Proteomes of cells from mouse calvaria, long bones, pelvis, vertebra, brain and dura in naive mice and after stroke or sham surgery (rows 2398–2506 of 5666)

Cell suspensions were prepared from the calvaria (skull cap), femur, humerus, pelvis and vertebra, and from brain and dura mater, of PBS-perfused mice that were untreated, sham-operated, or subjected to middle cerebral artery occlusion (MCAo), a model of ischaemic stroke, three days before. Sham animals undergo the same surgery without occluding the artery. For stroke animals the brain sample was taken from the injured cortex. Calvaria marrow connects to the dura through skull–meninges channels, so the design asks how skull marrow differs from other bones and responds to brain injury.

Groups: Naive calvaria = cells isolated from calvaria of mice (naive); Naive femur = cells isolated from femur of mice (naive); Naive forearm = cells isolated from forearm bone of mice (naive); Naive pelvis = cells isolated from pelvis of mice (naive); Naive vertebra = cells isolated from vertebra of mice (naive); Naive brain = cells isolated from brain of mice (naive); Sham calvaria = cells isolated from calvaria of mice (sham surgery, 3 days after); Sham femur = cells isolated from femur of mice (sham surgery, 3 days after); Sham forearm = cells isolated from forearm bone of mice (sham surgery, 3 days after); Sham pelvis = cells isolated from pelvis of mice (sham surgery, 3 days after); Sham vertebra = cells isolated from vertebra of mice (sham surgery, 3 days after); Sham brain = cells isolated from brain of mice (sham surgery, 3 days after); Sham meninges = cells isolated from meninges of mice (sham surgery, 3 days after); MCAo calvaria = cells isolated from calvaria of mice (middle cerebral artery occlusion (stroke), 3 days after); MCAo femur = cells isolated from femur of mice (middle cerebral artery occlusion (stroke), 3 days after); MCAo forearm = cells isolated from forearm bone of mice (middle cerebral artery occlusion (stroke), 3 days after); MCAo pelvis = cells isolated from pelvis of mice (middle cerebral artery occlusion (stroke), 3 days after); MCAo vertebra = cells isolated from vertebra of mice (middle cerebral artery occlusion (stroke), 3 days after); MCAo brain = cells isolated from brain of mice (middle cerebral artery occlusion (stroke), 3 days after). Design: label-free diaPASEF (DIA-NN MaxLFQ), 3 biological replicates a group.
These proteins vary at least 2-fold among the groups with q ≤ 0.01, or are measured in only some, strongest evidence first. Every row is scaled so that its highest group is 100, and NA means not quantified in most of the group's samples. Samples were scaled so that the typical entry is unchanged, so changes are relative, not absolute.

Symbol,Protein id,Description,Naive calvaria,Naive femur,Naive forearm,Naive pelvis,Naive vertebra,Naive brain,Sham calvaria,Sham femur,Sham forearm,Sham pelvis,Sham vertebra,Sham brain,Sham meninges,MCAo calvaria,MCAo femur,MCAo forearm,MCAo pelvis,MCAo vertebra,MCAo brain
Prrc2c,Q3TLH4,Protein PRRC2C,48,84,72,73,56,24,77,91,100,71,70,39,NA,68,69,86,67,54,37
Mcee,Q9D1I5,"Methylmalonyl-CoA epimerase, mitochondrial",32,46,50,48,100,87,38,40,65,68,92,45,66,NA,NA,28,31,35,87
Adam10,O35598,Disintegrin and metalloproteinase domain-containing protein 10,90,84,81,82,84,44,96,100,100,95,90,48,72,58,68,72,72,63,32
Syt7,Q9R0N7,Synaptotagmin-7,NA,NA,100,NA,NA,24,NA,NA,NA,NA,NA,25,NA,NA,NA,NA,NA,22,18
Nup155,Q99P88,Nuclear pore complex protein Nup155,93,57,60,61,61,53,89,54,59,60,57,41,100,62,67,56,66,60,31
Lamc1,P02468,Laminin subunit gamma-1,57,NA,29,19,69,44,80,22,21,18,49,70,67,38,NA,35,23,100,25
Map7,O88735,Ensconsin,NA,18,NA,16,NA,54,NA,12,25,NA,29,85,NA,NA,NA,NA,NA,NA,100
Tktl2,Q9D4D4,Transketolase-like protein 2,25,16,21,17,NA,NA,17,NA,18,9,9,100,NA,NA,NA,25,22,NA,83
Rpl35,Q6ZWV7,Large ribosomal subunit protein uL29,75,56,51,80,52,19,31,81,52,42,55,20,31,57,32,53,58,100,19
Rpl21,O09167,Large ribosomal subunit protein eL21,100,43,60,50,67,28,60,45,49,37,51,20,35,48,86,46,47,74,14
Tnnc1,P19123,"Troponin C, slow skeletal and cardiac muscles",NA,NA,13,16,100,NA,NA,NA,13,15,52,NA,NA,NA,NA,15,18,85,NA
Pdia3,P27773,Protein disulfide-isomerase A3,45,82,72,74,75,30,57,93,100,96,82,40,73,47,36,76,65,51,46
Prdx3,P20108,"Thioredoxin-dependent peroxide reductase, mitochondrial",46,47,53,51,100,69,31,40,38,50,77,67,71,40,23,49,45,52,88
Col2a1,P28481,Collagen alpha-1(II) chain,44,10,15,11,22,NA,66,33,46,17,44,25,37,43,NA,23,16,100,NA
Magoh/Magohb,P61327,Protein mago nashi homolog,97,70,72,64,62,27,72,56,51,47,45,30,89,100,78,67,76,64,27
Tmem126a,Q9D8Y1,Transmembrane protein 126A,NA,33,41,38,63,73,NA,27,25,37,56,79,77,58,21,35,28,58,100
Mtmr3,Q8K296,"Phosphatidylinositol-3,5-bisphosphate 3-phosphatase MTMR3",75,67,70,71,56,31,53,100,86,88,81,32,NA,78,69,67,70,68,35
Chmp7,Q8R1T1,Charged multivesicular body protein 7,21,39,35,31,28,54,NA,34,31,35,24,37,100,NA,33,26,33,25,63
Stk3/Stk4,Q9JI10,Serine/threonine-protein kinase 3,95,73,84,83,73,NA,82,80,74,72,66,26,22,81,86,82,100,76,18
Nap1l1,P28656,Nucleosome assembly protein 1-like 1,54,100,93,86,70,55,37,99,85,82,69,80,24,53,32,61,68,52,94
Fcgr3,P08508,Low affinity immunoglobulin gamma Fc region receptor III,44,78,62,66,56,NA,38,95,70,100,64,NA,NA,87,51,83,82,67,17
Sipa1l1,Q8C0T5,Signal-induced proliferation-associated 1-like protein 1,NA,18,13,NA,NA,76,NA,19,16,22,30,81,NA,NA,38,85,42,NA,100
Mogs,Q80UM7,Mannosyl-oligosaccharide glucosidase,84,70,79,73,84,43,52,78,75,75,85,49,54,62,88,84,100,85,32
Sema7a,Q9QUR8,Semaphorin-7A,NA,NA,NA,NA,NA,67,NA,NA,NA,NA,21,100,NA,NA,NA,NA,NA,NA,73
Psmd9,Q9CR00,26S proteasome non-ATPase regulatory subunit 9,33,74,59,63,37,35,50,100,75,71,56,88,25,58,62,77,56,42,82
Coro1c,Q9WUM4,Coronin-1C,43,35,35,33,33,85,58,46,60,45,57,100,42,55,58,51,42,40,74
Vps4b,P46467,Vacuolar protein sorting-associated protein 4B,67,100,96,91,81,31,57,69,83,84,81,47,NA,57,74,78,83,62,38
Q8C3W1,Q8C3W1,Uncharacterized protein C1orf198 homolog,NA,21,15,26,NA,33,NA,19,18,NA,18,60,NA,NA,NA,17,16,16,100
Gstm2,P15626,Glutathione S-transferase Mu 2,NA,NA,17,18,19,NA,NA,10,NA,NA,16,NA,100,NA,NA,NA,14,26,NA
Serpina11,Q8CIE0,Serpin A11,72,13,NA,18,32,NA,100,15,17,NA,24,NA,95,68,49,30,24,30,NA
Wnk3,Q80XP9,Serine/threonine-protein kinase WNK3,38,78,74,72,100,100,44,NA,NA,21,53,NA,NA,NA,47,44,37,36,63
Aoc3,O70423,Amine oxidase [copper-containing] 3,22,NA,11,20,50,21,100,NA,NA,10,26,NA,56,NA,NA,15,17,31,NA
Ada,P03958,Adenosine deaminase,69,53,60,67,62,NA,87,100,94,90,78,NA,36,81,45,84,93,73,22
Ganc,Q8BVW0,Neutral alpha-glucosidase C,68,43,56,47,48,51,40,57,32,32,28,21,26,100,55,80,74,79,66
P33monox,Q9DBN4,Putative monooxygenase p33MONOX,NA,NA,NA,18,NA,48,NA,28,NA,NA,16,73,NA,NA,100,NA,NA,NA,79
Acot9,Q9R0X4,"Acyl-coenzyme A thioesterase 9, mitochondrial",57,42,45,45,83,100,60,40,47,46,79,92,89,57,61,59,56,92,87
Itih5,Q8BJD1,Inter-alpha-trypsin inhibitor heavy chain H5,41,34,37,33,39,NA,59,35,34,36,36,28,NA,100,47,36,39,52,NA
Capn2,O08529,Calpain-2 catalytic subunit,56,37,36,38,57,91,65,38,50,39,59,95,100,56,63,35,38,47,98
Sgip1,Q8VD37,SH3-containing GRB2-like protein 3-interacting protein 1,NA,NA,NA,NA,NA,49,NA,NA,23,NA,12,100,NA,NA,NA,NA,NA,NA,73
Sp100,O35892,Nuclear autoantigen Sp-100,44,76,64,68,48,NA,45,100,96,95,69,NA,28,72,50,62,74,54,NA
Sumo1,P63166,Small ubiquitin-related modifier 1,52,100,89,84,62,16,72,88,75,74,81,22,40,73,45,87,81,57,21
F3,P20352,Tissue factor,NA,NA,NA,NA,NA,88,NA,NA,NA,NA,13,83,40,NA,NA,NA,NA,NA,100
Ppp1r21,Q3TDD9,Protein phosphatase 1 regulatory subunit 21,36,89,63,76,55,66,37,82,83,76,64,88,23,66,89,100,79,46,93
Cep135,Q6P5D4,Centrosomal protein of 135 kDa,66,51,46,48,51,36,100,38,45,46,43,38,NA,52,60,45,56,45,21
Ephx1,Q9D379,Epoxide hydrolase 1,33,20,17,30,37,43,NA,19,29,21,31,45,100,44,17,21,21,34,24
Ifitm3,Q9CQW9,Interferon-induced transmembrane protein 3,NA,45,41,41,40,NA,33,100,91,76,89,NA,74,44,31,54,57,43,NA
Eprs1,Q8CGC7,Bifunctional glutamate/proline--tRNA ligase,83,89,89,86,80,42,82,100,90,79,83,47,46,98,89,100,97,96,43
Egfr,Q01279,Epidermal growth factor receptor,60,13,15,21,30,37,74,NA,NA,20,20,43,100,41,NA,21,17,30,26
Myof,Q69ZN7,Myoferlin,31,20,18,17,31,NA,28,16,17,16,28,NA,100,18,11,15,22,27,NA
Spr,Q64105,Sepiapterin reductase,43,39,45,41,55,98,31,42,37,43,45,89,44,43,92,45,51,52,100
Coq5,Q9CXI0,"2-methoxy-6-polyprenyl-1,4-benzoquinol methylase, mitochondrial",NA,35,32,39,100,58,NA,26,44,42,79,45,NA,NA,NA,36,40,90,60
Ccdc177,Q3UHB8,Coiled-coil domain-containing protein 177,NA,6,NA,NA,NA,79,NA,NA,NA,NA,NA,49,NA,NA,NA,NA,NA,NA,100
Ca4,Q64444,Carbonic anhydrase 4,NA,NA,NA,NA,NA,47,NA,NA,NA,NA,9,100,NA,NA,NA,NA,NA,NA,66
Rpl3,P27659,Large ribosomal subunit protein uL3,85,40,50,41,58,37,68,68,86,59,100,32,66,58,38,45,58,86,23
Ptprg,Q05909,Receptor-type tyrosine-protein phosphatase gamma,81,NA,24,NA,28,63,90,14,NA,11,20,39,100,55,NA,NA,NA,25,70
Akt1s1,Q9D1F4,Proline-rich AKT1 substrate 1,NA,29,23,31,29,43,NA,19,16,22,17,100,NA,NA,NA,30,25,31,78
Cd2ap,Q9JLQ0,CD2-associated protein,34,75,59,71,53,16,76,52,66,59,44,25,24,21,100,40,45,33,23
Ptk7,Q8BKG3,Inactive tyrosine-protein kinase 7,41,NA,31,NA,27,25,58,NA,NA,NA,20,23,75,100,NA,NA,36,29,10
Phf8,Q80TJ7,Histone lysine demethylase PHF8,100,12,NA,14,24,20,NA,7,NA,8,NA,NA,NA,NA,NA,NA,NA,NA,NA
Lrrk2,Q5S006,Leucine-rich repeat serine/threonine-protein kinase 2,86,100,91,99,87,NA,89,66,64,80,53,32,NA,57,92,47,63,47,13
Col15a1,O35206,Collagen alpha-1(XV) chain,40,NA,15,17,56,14,100,NA,NA,14,30,NA,86,53,28,NA,16,68,NA
Abca9,Q8K449,ATP-binding cassette sub-family A member 9,NA,NA,13,NA,20,16,NA,NA,NA,NA,25,NA,100,NA,NA,NA,NA,19,NA
Hspa4,Q61316,Heat shock 70 kDa protein 4,44,52,53,53,41,87,39,62,53,53,46,100,37,54,28,60,56,42,96
Acox1,Q9R0H0,Peroxisomal acyl-coenzyme A oxidase 1,NA,13,NA,NA,33,46,NA,NA,26,24,25,39,100,NA,NA,NA,NA,37,47
Mpp7,Q8BVD5,MAGUK p55 subfamily member 7,NA,88,60,100,20,NA,NA,61,81,89,69,NA,NA,NA,49,27,40,25,17
Ssr1,Q9CY50,Translocon-associated protein subunit alpha,47,92,81,84,76,19,40,90,100,80,77,31,64,65,76,85,82,56,43
Prkar1b,P12849,cAMP-dependent protein kinase type I-beta regulatory subunit,NA,NA,NA,NA,NA,66,NA,NA,51,NA,32,100,26,NA,NA,NA,16,NA,97
Plaat3,Q8R3U1,Phospholipase A and acyltransferase 3,93,100,95,90,95,NA,NA,66,72,80,63,19,NA,68,NA,55,58,62,38
Tbc1d24,Q3UUG6,TBC1 domain family member 24,NA,NA,NA,NA,NA,100,NA,19,27,NA,24,89,NA,NA,NA,NA,NA,NA,65
Cuta,Q9CQ89,Protein CutA,22,41,35,41,34,44,18,55,37,41,38,76,20,31,23,37,42,34,100
Ruvbl1,P60122,RuvB-like 1,83,89,94,86,76,36,51,88,73,75,58,33,49,76,57,96,100,82,45
Npm3,Q9CPP0,Nucleoplasmin-3,69,72,66,79,61,NA,62,99,94,100,83,NA,19,49,68,79,83,60,NA
Src,P05480,Proto-oncogene tyrosine-protein kinase Src,NA,NA,NA,NA,NA,100,NA,NA,13,NA,NA,94,NA,NA,NA,NA,NA,NA,77
Gabbr1,Q9WV18,Gamma-aminobutyric acid type B receptor subunit 1,NA,NA,NA,NA,NA,100,NA,NA,68,NA,15,69,NA,NA,NA,NA,NA,NA,63
Nup153,E9Q3G8,Nuclear pore complex protein Nup153,40,100,88,83,75,27,86,96,95,88,80,40,95,57,67,64,59,41,42
Armc8,Q9DBR3,Armadillo repeat-containing protein 8,55,32,34,27,17,100,64,23,41,35,38,88,NA,46,48,56,60,44,56
Wfs1,P56695,Wolframin,9,NA,26,NA,20,86,NA,NA,NA,NA,18,100,13,32,NA,NA,NA,23,69
Nup50,Q9JIH2,Nuclear pore complex protein Nup50,60,83,76,73,61,25,71,95,100,90,66,35,64,61,61,67,54,53,26
Ubqln1,Q8R317,Ubiquilin-1,27,58,55,54,42,42,16,46,53,50,35,59,16,33,32,42,44,34,100
Apbb2,Q9DBR4,Amyloid beta precursor protein binding family B member 2,19,NA,NA,NA,NA,NA,NA,NA,16,NA,15,7,55,100,NA,NA,NA,NA,5
Ache,P21836,Acetylcholinesterase,64,NA,20,NA,NA,50,NA,NA,NA,NA,NA,45,NA,100,NA,18,NA,26,68
Cyb5r1,Q9DB73,NADH-cytochrome b5 reductase 1,31,59,24,NA,81,87,NA,26,31,29,72,80,NA,NA,75,40,39,100,62
Acot2,Q9QYR9,"Acyl-coenzyme A thioesterase 2, mitochondrial",53,37,54,61,100,43,29,53,35,48,95,74,95,42,44,45,42,76,44
Ptgr3,Q8BGC4,Prostaglandin reductase-3,42,27,29,31,60,80,37,33,35,36,55,31,100,NA,47,27,30,42,42
Chst3,O88199,Carbohydrate sulfotransferase 3,100,NA,NA,NA,7,NA,67,NA,NA,NA,38,NA,92,NA,NA,NA,25,NA,NA
Smarcc1,P97496,SWI/SNF complex subunit SMARCC1,62,100,82,87,68,NA,60,73,94,76,78,30,41,36,69,66,70,45,NA
Stat4,P42228,Signal transducer and activator of transcription 4,NA,NA,23,23,21,100,61,29,13,22,23,NA,NA,31,18,14,19,21,48
Pcyox1,Q9CQF9,Prenylcysteine oxidase 1,55,36,42,35,48,88,37,23,33,32,42,44,100,50,29,30,39,43,49
Mctp1,E9PV86,Multiple C2 and transmembrane domain-containing protein 1,NA,NA,51,NA,NA,22,NA,NA,NA,100,52,14,NA,NA,NA,NA,NA,16,22
Mki67,E9PVX6,Proliferation marker protein Ki-67,31,66,61,65,40,NA,39,100,100,80,63,NA,NA,33,38,65,48,33,NA
Ttc1,Q91Z38,Tetratricopeptide repeat protein 1,29,44,37,37,30,39,NA,80,49,44,31,80,NA,22,71,41,34,21,100
Lcat,P16301,Phosphatidylcholine-sterol acyltransferase,46,NA,NA,9,NA,8,100,NA,NA,NA,NA,NA,71,71,15,12,NA,37,NA
Parp14,Q2EMV9,Protein mono-ADP-ribosyltransferase PARP14,NA,23,35,27,26,60,NA,24,18,23,16,100,NA,NA,52,25,23,23,87
Srp14,P16254,Signal recognition particle 14 kDa protein,47,88,79,85,80,23,NA,79,63,76,61,47,NA,76,100,100,79,69,30
Xpo5,Q924C1,Exportin-5,76,64,67,61,55,40,61,58,56,57,53,39,NA,69,100,79,71,63,27
Scn4b,Q7M729,Sodium channel regulatory subunit beta-4,NA,NA,NA,NA,14,56,NA,NA,NA,NA,13,60,NA,NA,NA,NA,NA,NA,100
Rpl32,P62911,Large ribosomal subunit protein eL32,70,58,46,73,71,23,50,54,63,50,77,18,76,45,53,46,61,100,18
Tenm1,Q9WTS4,Teneurin-1,39,7,NA,15,16,14,63,NA,15,13,16,9,NA,NA,100,18,40,14,12
D1Pas1/Ddx3y/Ddx3x,P16381,Putative ATP-dependent RNA helicase Pl10,68,79,85,75,58,37,79,94,90,87,74,35,45,71,73,100,87,83,40
Supt6h,Q62383,Transcription elongation factor SPT6,67,63,71,62,58,35,68,65,69,67,60,38,62,100,76,69,73,64,21
Slc20a1,Q61609,Sodium-dependent phosphate transporter 1,NA,41,29,NA,23,56,NA,40,24,25,18,80,NA,NA,NA,NA,NA,NA,100
Macroh2a1,Q9QZQ8,Core histone macro-H2A.1,51,29,45,40,44,26,58,62,68,61,64,46,100,46,55,51,62,69,22
Kpna3,O35344,Importin subunit alpha-4,49,73,58,70,67,70,24,90,52,67,51,100,41,42,94,77,89,81,95
Rab5a,Q9CQD1,Ras-related protein Rab-5A,27,30,27,27,33,70,29,37,47,26,34,93,44,50,41,37,33,43,100
Dad1,P61804,Dolichyl-diphosphooligosaccharide--protein glycosyltransferase subunit DAD1,100,50,61,63,64,44,67,40,49,45,62,36,93,72,35,47,49,74,27
Echdc1,Q9D9V3,Ethylmalonyl-CoA decarboxylase,32,26,30,36,52,100,NA,27,20,35,38,79,56,21,52,29,24,29,67
Lcmt1,A0A0U1RNF2,Leucine carboxyl methyltransferase 1,43,39,41,41,43,80,NA,38,35,35,34,88,NA,46,53,53,44,41,100
Wdr43,Q6ZQL4,WD repeat-containing protein 43,60,90,75,77,79,23,46,97,82,92,60,31,50,60,76,83,100,80,32
Vps13a,Q5H8C4,Intermembrane lipid transfer protein VPS13A,NA,47,43,38,53,100,NA,36,29,29,36,72,75,NA,76,31,27,50,68